Title: Proteins in size-separated subpopulations of small extracellular vesicles from human cardiac progenitor cells (1 to 144 of 576)

Human cardiac progenitor cells were grown in culture, and small extracellular vesicles were collected from their serum-free conditioned medium. A two-step method, multimodal flowthrough followed by size-exclusion chromatography, split the vesicles into three subpopulations by size: P1 (largest), P2 (middle) and P3 (smallest). These were compared with the unfractionated bulk vesicle preparation. Vesicles from these cells are being studied as a cell-free way to promote cardiac repair.

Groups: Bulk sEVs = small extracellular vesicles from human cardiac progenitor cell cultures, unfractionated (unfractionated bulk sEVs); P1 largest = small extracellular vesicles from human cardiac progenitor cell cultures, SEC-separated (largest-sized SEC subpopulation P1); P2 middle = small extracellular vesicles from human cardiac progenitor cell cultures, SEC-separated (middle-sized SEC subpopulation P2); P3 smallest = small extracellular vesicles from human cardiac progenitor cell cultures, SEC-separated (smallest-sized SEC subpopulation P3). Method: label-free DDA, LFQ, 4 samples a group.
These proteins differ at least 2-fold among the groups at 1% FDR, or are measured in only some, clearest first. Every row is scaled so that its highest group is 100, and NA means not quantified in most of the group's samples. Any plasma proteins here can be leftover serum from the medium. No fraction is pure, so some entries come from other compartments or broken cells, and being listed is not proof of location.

LAMA4, Laminin subunit alpha-4: Bulk sEVs = 32, P1 largest = <1, P2 middle = 100, P3 smallest = 45
SRGN, Serglycin: Bulk sEVs = 22, P1 largest = <1, P2 middle = 100, P3 smallest = 57
AGRN, Agrin: Bulk sEVs = 30, P1 largest = <1, P2 middle = 100, P3 smallest = 25
NID1, Nidogen-1: Bulk sEVs = 29, P1 largest = <1, P2 middle = 100, P3 smallest = 47
LAMB1, Laminin subunit beta-1: Bulk sEVs = 44, P1 largest = <1, P2 middle = 100, P3 smallest = 45
LAMC1, Laminin subunit gamma-1: Bulk sEVs = 43, P1 largest = <1, P2 middle = 100, P3 smallest = 43
LGALS3BP, Galectin-3-binding protein: Bulk sEVs = 15, P1 largest = <1, P2 middle = 44, P3 smallest = 100
LAMA5, Laminin subunit alpha-5: Bulk sEVs = 33, P1 largest = <1, P2 middle = 100, P3 smallest = 27
NID2, Nidogen-2: Bulk sEVs = 35, P1 largest = <1, P2 middle = 100, P3 smallest = 50
CSF1, Macrophage colony-stimulating factor 1: Bulk sEVs = 7, P1 largest = <1, P2 middle = 13, P3 smallest = 100
COL5A1, Collagen alpha-1(V) chain: Bulk sEVs = 73, P1 largest = 1, P2 middle = 100, P3 smallest = 64
LAMB2, Laminin subunit beta-2: Bulk sEVs = 35, P1 largest = <1, P2 middle = 100, P3 smallest = 36
APP, Amyloid-beta precursor protein: Bulk sEVs = 22, P1 largest = <1, P2 middle = 5, P3 smallest = 100
COL3A1, Collagen alpha-1(III) chain: Bulk sEVs = 44, P1 largest = 1, P2 middle = 100, P3 smallest = 10
COL1A2, Collagen alpha-2(I) chain: Bulk sEVs = 50, P1 largest = 2, P2 middle = 100, P3 smallest = 15
COL1A1, Collagen alpha-1(I) chain: Bulk sEVs = 63, P1 largest = 2, P2 middle = 100, P3 smallest = 16
ATP2B4, Plasma membrane calcium-transporting ATPase 4: Bulk sEVs = 15, P1 largest = 100, P2 middle = 6, P3 smallest = <1
MARCKS, Myristoylated alanine-rich C-kinase substrate: Bulk sEVs = 13, P1 largest = 100, P2 middle = 1, P3 smallest = <1
COL12A1, Collagen alpha-1(XII) chain: Bulk sEVs = 49, P1 largest = 4, P2 middle = 100, P3 smallest = 55
HSPG2, Basement membrane-specific heparan sulfate proteoglycan core protein: Bulk sEVs = 35, P1 largest = 2, P2 middle = 100, P3 smallest = 34
SLC39A10, Zinc transporter ZIP10: Bulk sEVs = 11, P1 largest = 100, P2 middle = 6, P3 smallest = 2
LRP1, Prolow-density lipoprotein receptor-related protein 1: Bulk sEVs = 15, P1 largest = 4, P2 middle = 29, P3 smallest = 100
GPC1, Glypican-1: Bulk sEVs = 26, P1 largest = 6, P2 middle = 59, P3 smallest = 100
FN1, Fibronectin: Bulk sEVs = 69, P1 largest = 6, P2 middle = 42, P3 smallest = 100
TMSB4X, Thymosin beta-4: Bulk sEVs = 28, P1 largest = 100, P2 middle = 7, P3 smallest = 3
VCAN, Versican core protein: Bulk sEVs = 33, P1 largest = 100, P2 middle = 32, P3 smallest = 8
COL5A2, Collagen alpha-2(V) chain: Bulk sEVs = 92, P1 largest = 4, P2 middle = 65, P3 smallest = 100
VPS37B, Vacuolar protein sorting-associated protein 37B: Bulk sEVs = 14, P1 largest = 9, P2 middle = 100, P3 smallest = 19
BASP1, Brain acid soluble protein 1: Bulk sEVs = 31, P1 largest = 100, P2 middle = 8, P3 smallest = 5
MELTF, Melanotransferrin: Bulk sEVs = 23, P1 largest = 100, P2 middle = 27, P3 smallest = 8
FMNL1, Formin-like protein 1: Bulk sEVs = 6, P1 largest = 100, P2 middle = NA, P3 smallest = NA
GJA1, Gap junction alpha-1 protein: Bulk sEVs = 27, P1 largest = 100, P2 middle = 31, P3 smallest = 5
EGFR, Epidermal growth factor receptor: Bulk sEVs = 14, P1 largest = 100, P2 middle = 7, P3 smallest = 6
FBN2, Fibrillin-2: Bulk sEVs = 53, P1 largest = 4, P2 middle = 10, P3 smallest = 100
CXADR, Coxsackievirus and adenovirus receptor: Bulk sEVs = 21, P1 largest = 100, P2 middle = 17, P3 smallest = 5
UCHL1, Ubiquitin carboxyl-terminal hydrolase isozyme L1: Bulk sEVs = 23, P1 largest = 100, P2 middle = 5, P3 smallest = 5
TNC, Tenascin: Bulk sEVs = 30, P1 largest = 9, P2 middle = 100, P3 smallest = 39
TSG101, Tumor susceptibility gene 101 protein: Bulk sEVs = 16, P1 largest = 6, P2 middle = 100, P3 smallest = 9
AHNAK, Neuroblast differentiation-associated protein AHNAK: Bulk sEVs = 39, P1 largest = 100, P2 middle = 10, P3 smallest = 11
MAP4K4, Mitogen-activated protein kinase kinase kinase kinase 4: Bulk sEVs = 37, P1 largest = 100, P2 middle = 88, P3 smallest = 12
HLA-A, HLA class I histocompatibility antigen, A alpha chain: Bulk sEVs = 32, P1 largest = 100, P2 middle = 18, P3 smallest = 7
VWA1, von Willebrand factor A domain-containing protein 1: Bulk sEVs = 27, P1 largest = 4, P2 middle = 100, P3 smallest = 33
SPTAN1, Spectrin alpha chain, non-erythrocytic 1: Bulk sEVs = 74, P1 largest = 9, P2 middle = 81, P3 smallest = 100
PLSCR3, Phospholipid scramblase 3: Bulk sEVs = 20, P1 largest = 11, P2 middle = 100, P3 smallest = 30
H2AC6/H2AC25/H2AC4, Histone H2A type 1-C: Bulk sEVs = 100, P1 largest = 2, P2 middle = 82, P3 smallest = 51
LOXL2, Lysyl oxidase homolog 2: Bulk sEVs = 75, P1 largest = 9, P2 middle = 100, P3 smallest = 73
CNP, 2',3'-cyclic-nucleotide 3'-phosphodiesterase: Bulk sEVs = 33, P1 largest = 100, P2 middle = 30, P3 smallest = 12
HSPA5, Endoplasmic reticulum chaperone BiP: Bulk sEVs = 35, P1 largest = 11, P2 middle = 19, P3 smallest = 100
ATP1A1, Sodium/potassium-transporting ATPase subunit alpha-1: Bulk sEVs = 26, P1 largest = 100, P2 middle = 22, P3 smallest = 12
BMPER, BMP-binding endothelial regulator protein: Bulk sEVs = 31, P1 largest = 9, P2 middle = 100, P3 smallest = 34
HAPLN3, Hyaluronan and proteoglycan link protein 3: Bulk sEVs = 25, P1 largest = 100, P2 middle = 45, P3 smallest = 11
EPB41L2, Band 4.1-like protein 2: Bulk sEVs = 20, P1 largest = 100, P2 middle = NA, P3 smallest = 6
ITGA11, Integrin alpha-11: Bulk sEVs = 19, P1 largest = 100, P2 middle = 22, P3 smallest = 7
SLC7A5, Large neutral amino acids transporter small subunit 1: Bulk sEVs = 15, P1 largest = 100, P2 middle = 3, P3 smallest = NA
ATP1B3, Sodium/potassium-transporting ATPase subunit beta-3: Bulk sEVs = 29, P1 largest = 100, P2 middle = 25, P3 smallest = 11
PLXNA1, Plexin-A1: Bulk sEVs = 12, P1 largest = 100, P2 middle = 12, P3 smallest = 13
RAC2, Ras-related C3 botulinum toxin substrate 2: Bulk sEVs = 24, P1 largest = 100, P2 middle = 18, P3 smallest = 11
DIP2B, Disco-interacting protein 2 homolog B: Bulk sEVs = 26, P1 largest = 52, P2 middle = 100, P3 smallest = 11
MVB12A, Multivesicular body subunit 12A: Bulk sEVs = 16, P1 largest = 14, P2 middle = 100, P3 smallest = 18
COL4A1, Collagen alpha-1(IV) chain: Bulk sEVs = 38, P1 largest = 9, P2 middle = 45, P3 smallest = 100
SDCBP, Syntenin-1: Bulk sEVs = 23, P1 largest = 14, P2 middle = 100, P3 smallest = 23
DSTN, Destrin: Bulk sEVs = 34, P1 largest = 100, P2 middle = 17, P3 smallest = 16
MYO1C, Unconventional myosin-Ic: Bulk sEVs = 19, P1 largest = 100, P2 middle = 13, P3 smallest = 5
CTNND1, Catenin delta-1: Bulk sEVs = 23, P1 largest = 100, P2 middle = 24, P3 smallest = 12
SNAP23, Synaptosomal-associated protein 23: Bulk sEVs = 30, P1 largest = 100, P2 middle = 20, P3 smallest = 11
SRGAP2, SLIT-ROBO Rho GTPase-activating protein 2: Bulk sEVs = 10, P1 largest = 100, P2 middle = 8, P3 smallest = 5
GNAS, Guanine nucleotide-binding protein G(s) subunit alpha isoforms XLas: Bulk sEVs = 27, P1 largest = 100, P2 middle = 18, P3 smallest = 14
ZDHHC5, Palmitoyltransferase ZDHHC5: Bulk sEVs = 29, P1 largest = 100, P2 middle = 26, P3 smallest = 11
JAK1, Tyrosine-protein kinase JAK1: Bulk sEVs = 4, P1 largest = 100, P2 middle = 10, P3 smallest = NA
SLC12A2, Solute carrier family 12 member 2: Bulk sEVs = 19, P1 largest = 100, P2 middle = 29, P3 smallest = 12
H2BC14/H2BC15/H2BC9/…, Histone H2B type 1-M: Bulk sEVs = 100, P1 largest = 2, P2 middle = 62, P3 smallest = 44
VPS28, Vacuolar protein sorting-associated protein 28 homolog: Bulk sEVs = 22, P1 largest = 18, P2 middle = 100, P3 smallest = 19
RHOC, Rho-related GTP-binding protein RhoC: Bulk sEVs = 31, P1 largest = 100, P2 middle = 24, P3 smallest = 13
CCM2, Cerebral cavernous malformations 2 protein: Bulk sEVs = 10, P1 largest = 100, P2 middle = NA, P3 smallest = NA
PLXND1, Plexin-D1: Bulk sEVs = 13, P1 largest = 100, P2 middle = 10, P3 smallest = NA
NAPA, Alpha-soluble NSF attachment protein: Bulk sEVs = 32, P1 largest = 100, P2 middle = 20, P3 smallest = 10
MVB12B, Multivesicular body subunit 12B: Bulk sEVs = 14, P1 largest = 11, P2 middle = 100, P3 smallest = NA
HAPLN1, Hyaluronan and proteoglycan link protein 1: Bulk sEVs = 39, P1 largest = 100, P2 middle = 69, P3 smallest = 13
COL6A2, Collagen alpha-2(VI) chain: Bulk sEVs = 39, P1 largest = 12, P2 middle = 100, P3 smallest = 34
PTPRJ, Receptor-type tyrosine-protein phosphatase eta: Bulk sEVs = 8, P1 largest = 100, P2 middle = 10, P3 smallest = NA
PFN1, Profilin-1: Bulk sEVs = 29, P1 largest = 100, P2 middle = 19, P3 smallest = 15
NECTIN2, Nectin-2: Bulk sEVs = 27, P1 largest = 100, P2 middle = 23, P3 smallest = 10
GNG12, Guanine nucleotide-binding protein G(I)/G(S)/G(O) subunit gamma-12: Bulk sEVs = 32, P1 largest = 100, P2 middle = 24, P3 smallest = 13
MPZL1, Myelin protein zero-like protein 1: Bulk sEVs = 34, P1 largest = 100, P2 middle = 36, P3 smallest = 9
SH3BP4, SH3 domain-binding protein 4: Bulk sEVs = 13, P1 largest = 100, P2 middle = 11, P3 smallest = 7
STOM, Stomatin: Bulk sEVs = 29, P1 largest = 100, P2 middle = 30, P3 smallest = 15
LRRC17, Leucine-rich repeat-containing protein 17: Bulk sEVs = 55, P1 largest = 15, P2 middle = 100, P3 smallest = 56
YWHAE, 14-3-3 protein epsilon: Bulk sEVs = 33, P1 largest = 100, P2 middle = 13, P3 smallest = 31
BSG, Basigin: Bulk sEVs = 32, P1 largest = 100, P2 middle = 19, P3 smallest = 11
ITGA2, Integrin alpha-2: Bulk sEVs = 29, P1 largest = 100, P2 middle = 34, P3 smallest = 15
COL6A1, Collagen alpha-1(VI) chain: Bulk sEVs = 43, P1 largest = 14, P2 middle = 100, P3 smallest = 38
PDCD6IP, Programmed cell death 6-interacting protein: Bulk sEVs = 29, P1 largest = 18, P2 middle = 100, P3 smallest = 19
MME, Neprilysin: Bulk sEVs = 30, P1 largest = 100, P2 middle = 32, P3 smallest = 15
RAC1/RAC3, Ras-related C3 botulinum toxin substrate 1: Bulk sEVs = 32, P1 largest = 100, P2 middle = 32, P3 smallest = 15
ADGRE5, Adhesion G protein-coupled receptor E5: Bulk sEVs = 25, P1 largest = 100, P2 middle = 59, P3 smallest = 18
RALA, Ras-related protein Ral-A: Bulk sEVs = 32, P1 largest = 100, P2 middle = 37, P3 smallest = 18
ARRDC1, Arrestin domain-containing protein 1: Bulk sEVs = 16, P1 largest = 17, P2 middle = 100, P3 smallest = 14
TAOK1, Serine/threonine-protein kinase TAO1: Bulk sEVs = 10, P1 largest = 100, P2 middle = NA, P3 smallest = NA
VPS25, Vacuolar protein-sorting-associated protein 25: Bulk sEVs = 17, P1 largest = 15, P2 middle = 100, P3 smallest = 34
GNAI2, Guanine nucleotide-binding protein G(i) subunit alpha-2: Bulk sEVs = 31, P1 largest = 100, P2 middle = 23, P3 smallest = 16
YES1, Tyrosine-protein kinase Yes: Bulk sEVs = 28, P1 largest = 100, P2 middle = 36, P3 smallest = 14
FARP1, FERM, ARHGEF and pleckstrin domain-containing protein 1: Bulk sEVs = 15, P1 largest = 100, P2 middle = 26, P3 smallest = 9
HRAS, GTPase HRas: Bulk sEVs = 28, P1 largest = 100, P2 middle = 31, P3 smallest = 13
SLC39A6, Zinc transporter ZIP6: Bulk sEVs = 28, P1 largest = 100, P2 middle = 20, P3 smallest = 15
CD46, Membrane cofactor protein: Bulk sEVs = 28, P1 largest = 100, P2 middle = 16, P3 smallest = 9
COL6A3, Collagen alpha-3(VI) chain: Bulk sEVs = 50, P1 largest = 18, P2 middle = 100, P3 smallest = 47
STK24, Serine/threonine-protein kinase 24: Bulk sEVs = 37, P1 largest = 100, P2 middle = NA, P3 smallest = 14
FBN1, Fibrillin-1: Bulk sEVs = 100, P1 largest = 17, P2 middle = 23, P3 smallest = 85
CD59, CD59 glycoprotein: Bulk sEVs = 36, P1 largest = 100, P2 middle = 23, P3 smallest = 9
ITGB1, Integrin beta-1: Bulk sEVs = 35, P1 largest = 100, P2 middle = 44, P3 smallest = 17
RFTN1, Raftlin: Bulk sEVs = 28, P1 largest = 100, P2 middle = 28, P3 smallest = 14
DOCK10, Dedicator of cytokinesis protein 10: Bulk sEVs = 10, P1 largest = 100, P2 middle = NA, P3 smallest = NA
CDCP1, CUB domain-containing protein 1: Bulk sEVs = 26, P1 largest = 100, P2 middle = 37, P3 smallest = 17
H4C1, Histone H4: Bulk sEVs = 100, P1 largest = 4, P2 middle = 99, P3 smallest = 48
EFR3A, Protein EFR3 homolog A: Bulk sEVs = 14, P1 largest = 100, P2 middle = NA, P3 smallest = NA
RHOA, Transforming protein RhoA: Bulk sEVs = 35, P1 largest = 100, P2 middle = 35, P3 smallest = 17
MAMDC2, MAM domain-containing protein 2: Bulk sEVs = 30, P1 largest = 8, P2 middle = 100, P3 smallest = 55
SLC16A1, Monocarboxylate transporter 1: Bulk sEVs = 20, P1 largest = 100, P2 middle = 9, P3 smallest = 7
PLXNB2, Plexin-B2: Bulk sEVs = 26, P1 largest = 100, P2 middle = 23, P3 smallest = 15
DCN, Decorin: Bulk sEVs = 44, P1 largest = 14, P2 middle = 22, P3 smallest = 100
NRAS, GTPase NRas: Bulk sEVs = 29, P1 largest = 100, P2 middle = 37, P3 smallest = 21
CFL1, Cofilin-1: Bulk sEVs = 34, P1 largest = 100, P2 middle = 20, P3 smallest = 21
CD151, CD151 antigen: Bulk sEVs = 21, P1 largest = 100, P2 middle = 18, P3 smallest = 8
PTX3, Pentraxin-related protein PTX3: Bulk sEVs = 26, P1 largest = 100, P2 middle = 31, P3 smallest = 17
CD55, Complement decay-accelerating factor: Bulk sEVs = 32, P1 largest = 100, P2 middle = 37, P3 smallest = 17
EMILIN1, EMILIN-1: Bulk sEVs = 51, P1 largest = 15, P2 middle = 100, P3 smallest = 59
TGFBR2, TGF-beta receptor type-2: Bulk sEVs = 15, P1 largest = 100, P2 middle = NA, P3 smallest = NA
ITGA1, Integrin alpha-1: Bulk sEVs = 8, P1 largest = 100, P2 middle = NA, P3 smallest = NA
TMSB10, Thymosin beta-10: Bulk sEVs = 26, P1 largest = 100, P2 middle = 9, P3 smallest = NA
NME2/NME2P1, Nucleoside diphosphate kinase B: Bulk sEVs = 36, P1 largest = 100, P2 middle = 17, P3 smallest = 40
BTN2A1, Butyrophilin subfamily 2 member A1: Bulk sEVs = 18, P1 largest = 100, P2 middle = NA, P3 smallest = NA
BANF1, Barrier-to-autointegration factor: Bulk sEVs = 69, P1 largest = 15, P2 middle = 100, P3 smallest = 46
RRAS2, Ras-related protein R-Ras2: Bulk sEVs = 33, P1 largest = 100, P2 middle = 44, P3 smallest = 16
PTK7, Inactive tyrosine-protein kinase 7: Bulk sEVs = 21, P1 largest = 100, P2 middle = 24, P3 smallest = 17
EPHA2, Ephrin type-A receptor 2: Bulk sEVs = 34, P1 largest = 100, P2 middle = 53, P3 smallest = 19
FLOT1, Flotillin-1: Bulk sEVs = 15, P1 largest = 19, P2 middle = 100, P3 smallest = NA
PLOD1, Procollagen-lysine,2-oxoglutarate 5-dioxygenase 1: Bulk sEVs = 67, P1 largest = 20, P2 middle = 94, P3 smallest = 100
ADAMTS12, A disintegrin and metalloproteinase with thrombospondin motifs 12: Bulk sEVs = 77, P1 largest = 11, P2 middle = 100, P3 smallest = 57
GNB1, Guanine nucleotide-binding protein G(I)/G(S)/G(T) subunit beta-1: Bulk sEVs = 33, P1 largest = 100, P2 middle = 26, P3 smallest = 17
YWHAB, 14-3-3 protein beta/alpha: Bulk sEVs = 39, P1 largest = 100, P2 middle = 16, P3 smallest = 33
THBS2, Thrombospondin-2: Bulk sEVs = 98, P1 largest = 22, P2 middle = 50, P3 smallest = 100
RAB11B/RAB11A, Ras-related protein Rab-11B: Bulk sEVs = 42, P1 largest = 100, P2 middle = 23, P3 smallest = 19
NT5E, 5'-nucleotidase: Bulk sEVs = 33, P1 largest = 100, P2 middle = 44, P3 smallest = 21
ANXA2/ANXA2P2, Annexin A2: Bulk sEVs = 31, P1 largest = 100, P2 middle = 21, P3 smallest = 20

Plasma-membrane proteins typical of ectosomes peak in the largest subpopulation, including basigin, MARCKS, BASP1 and the calcium pump ATP2B4. Basement-membrane components peak in the middle subpopulation: laminins, nidogens, agrin and perlecan (HSPG2), as do most fibrillar collagens. Fibronectin, APP, LRP1, glypican-1 and CSF1 peak in the smallest subpopulation. Some of these extracellular-matrix proteins may co-elute as protein assemblies rather than sit inside vesicles.